Polar metabolites in interstitial fluid from mouse heart, kidney, liver and lung

Interstitial fluid was collected from the heart, kidney, liver and lung of adult C57BL/6J;129/SvJ hybrid mice. Each organ was rinsed in saline and then centrifuged gently through a nylon mesh to release the fluid that bathes its cells. Polar metabolites in the fluid were measured by HILIC LC-MS, which shows the nutrient environment that cells in each organ experience.

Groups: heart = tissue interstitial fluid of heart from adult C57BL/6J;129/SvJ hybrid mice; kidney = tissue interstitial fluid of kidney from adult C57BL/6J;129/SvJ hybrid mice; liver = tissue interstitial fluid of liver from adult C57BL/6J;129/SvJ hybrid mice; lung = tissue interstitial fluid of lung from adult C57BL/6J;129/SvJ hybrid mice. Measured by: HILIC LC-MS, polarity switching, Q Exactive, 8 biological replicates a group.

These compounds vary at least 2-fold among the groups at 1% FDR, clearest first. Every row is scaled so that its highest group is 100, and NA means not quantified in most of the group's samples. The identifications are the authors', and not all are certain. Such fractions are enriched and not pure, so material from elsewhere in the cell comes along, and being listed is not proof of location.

name	heart	kidney	liver	lung
Glucuronic acid	<1	100	3	1
Glutathione disulfide	42	<1	100	37
Glutathione	7	<1	100	<1
Glutarylcarnitine	1	33	100	2
5-Aminovaleric acid	3	24	100	5
Cytidine	100	3	<1	15
Guanidoacetic acid	3	100	2	3
Adenine	100	3	8	2
Glycerophosphocholine	1	100	10	20
Succinylcarnitine or Methylmalonylcarnitine	100	4	7	4
Ophthalmic acid	5	<1	100	13
Gluconic acid	4	70	100	8
N-Acetylglutamic acid	3	23	100	8
Thiamine	2	16	100	2
Guanidinosuccinic acid	<1	15	100	4
Glucose	5	14	100	22
Succinyladenosine	100	43	83	2
Arginine	100	72	2	7
N-Acetylglutamine	3	28	100	6
FAD	11	22	100	<1
N-Acetylhistidine	6	32	100	12
Cystathionine	2	24	100	6
Citrulline	100	12	6	44
CAR 3:0;DC	100	11	21	7
4-Guanidinobutanoic acid	4	33	100	8
N-Acetylhexosamine	3	50	100	23
CAR 16:1;OH	100	66	86	1
N6-Acetyllysine	6	100	51	20
Sarcosine	2	3	100	3
Fructose 6-phosphate	6	27	100	3
Pentose phosphate	100	12	24	6
IMP	100	4	22	5
Glycerophosphoethanolamine	7	100	16	35
Uridine	43	41	100	7
Argininosuccinic acid	70	100	7	9
CDP-ethanolamine	53	8	100	7
Xanthurenic acid	1	100	5	1
CAR 4:0	100	49	3	37
Pantothenic acid	100	48	10	11
Guanine	4	100	29	2
gamma-Glutamylphenylalanine	5	100	14	33
Guanosine	29	100	41	2
CAR 14:0	100	34	4	16
Homocysteine	9	100	12	21
N-Acetylneuraminic acid	10	31	100	54
gamma-Glutamylvaline	9	41	100	18
Adenylosuccinic acid	100	3	39	4
CAR 16:0	100	26	5	13
S-Adenosylhomocysteine	20	12	100	13
Inosine	100	43	50	6
CAR 18:2	100	9	7	7
Betaine	14	67	100	30
CAR 16:0;OH	100	49	52	4
Hexosamine phosphate	31	36	100	13
Glycylglycine	11	34	100	11
Glycerophosphoglycerol	30	13	100	26
Hexanoylglycine	9	100	31	15
Carnosine	100	93	7	38
Ornithine	15	58	77	100
Creatine	100	24	16	24
Kynurenic acid	6	100	50	12
gamma-Glutamylglycine	6	100	20	42
UDP-N-acetylglucosamine	28	11	100	8
CAR 16:2	100	14	14	4
Pyroglutamic acid	15	100	19	21
Homocitrulline	12	100	83	21
CAR 16:2;OH	100	55	90	6
CAR 18:1;OH	100	31	49	4
CAR 18:1	100	17	6	11
UDP	25	10	100	2
beta-Citrylglutamic acid	5	100	35	27
N-Acetylasparagine	22	100	79	18
Glucose 6-phosphate	10	39	100	9
N-Acetylhexosamine phosphate	18	100	35	13
Phosphoethanolamine	22	100	17	33
Adenosine	37	25	100	10
Nicotinamide	68	38	100	19
Glycine	20	100	48	49
beta-Alanine	35	30	100	16
4-Hydroxyproline	10	48	100	37
Glycerophosphoinositol	17	76	100	36
CAR 14:1	100	31	7	13
Aspartic acid	100	92	13	27
CAR 16:1	100	29	8	15
CDP-choline	100	22	16	5
CAR 5:0;OH	100	93	33	23
Succinic acid	100	25	6	27
gamma-Glutamylproline	73	53	100	16
CAR 4:0;OH	100	28	25	14
CAR 14:2	100	22	19	8
CAR 5:0	100	77	12	52
Hexanoylglutamine	10	100	23	31
Hippuric acid	13	100	20	24
Glutamine	100	28	58	26
AMP	100	10	63	17
CAR 18:0	100	21	12	18
Indole-3-lactic acid	16	100	18	26
Sedoheptulose 7-phosphate	13	48	100	18
Aminoadipic acid	11	55	100	30
Phosphoenolpyruvic acid	14	55	100	29
N-Acetylaspartic acid	100	13	15	61
GDP-glucose	47	10	100	31
Taurine	100	45	94	33
N-Acetylarginine	12	100	38	43
Serine	86	100	24	45
Histidine	35	31	100	24
4-Hydroxyphenylpyruvic acid	6	100	73	40
CAR 3:0	100	45	62	14
Xanthosine	24	100	84	18
Ureidopropionic acid	11	100	27	17
gamma-Glutamylglutamic acid	11	75	59	100
N-Acetylmethionine	14	19	100	28
Kynurenine	37	8	65	100
ADP	100	13	77	18
Phenol sulfate	15	86	100	18
Alanine	71	42	100	30
Indole-3-pyruvic acid	7	100	2	16
GDP-fucose	70	14	100	33
NADP+	20	29	100	14
UDP-glucose	37	15	100	23
Indoxyl sulfate	21	100	16	34
4-Hydroxyphenyllactic acid	58	15	100	40
Nicotinamide riboside	33	100	49	24
CAR 14:1;OH	100	74	39	14
S-(2-Succinyl)cysteine	39	100	28	27
2-Phosphoglyceric acid or 3-Phosphoglyceric acid	17	45	100	27
epsilon-(gamma-Glutamyl)lysine	19	100	87	55
AICAR	30	9	100	31
Creatinine	48	100	31	41
CAR 2:0	100	91	14	64
Phosphocholine	30	54	100	22
Hypoxanthine	100	92	42	30
gamma-Glutamylglutamine	9	64	8	100
3-Hydroxytrimethyllysine	32	100	26	27
Fumaric acid	100	57	84	38
Orotic acid	23	16	100	18
Glutamic acid	67	100	37	36
Lactic acid	100	48	66	31
Malic acid	100	57	81	40
UMP	11	13	100	12
Choline	39	100	35	59
Dihydroxyacetone phosphate or Glyceraldehyde 3-phosphate	8	18	100	7
Uracil	35	100	31	33
N-Acetylphenylalanine	22	64	100	58
Glycerol 3-phosphate	100	89	16	78
Dimethylarginine	35	100	39	30
CMP	14	100	32	46
Pseudouridine	48	100	40	41
GMP	65	21	100	37
Uric acid	31	92	65	100
NMN	38	100	17	24
Orotidine	46	85	45	100
Asparagine	100	96	55	40
NAD+	48	32	100	21
N-Acetylaspartylglutamic acid	98	33	37	100
GDP	100	18	52	28
ATP	84	21	100	16
Methionine	80	100	49	54
Cyclic ADP-ribose	65	36	100	28
N-Formylkynurenine	70	66	33	100
Homoarginine	100	55	84	40

Liver fluid has the most reduced and oxidized glutathione, consistent with the liver's export of glutathione, and it is nearly depleted of arginine. Kidney fluid has the most guanidinoacetate and glycerophosphocholine, and heart fluid has the most of several acylcarnitines, including succinyl and long-chain species, and the most citrulline. Fluid spun from cut tissue can pick up contents of damaged cells and residual blood.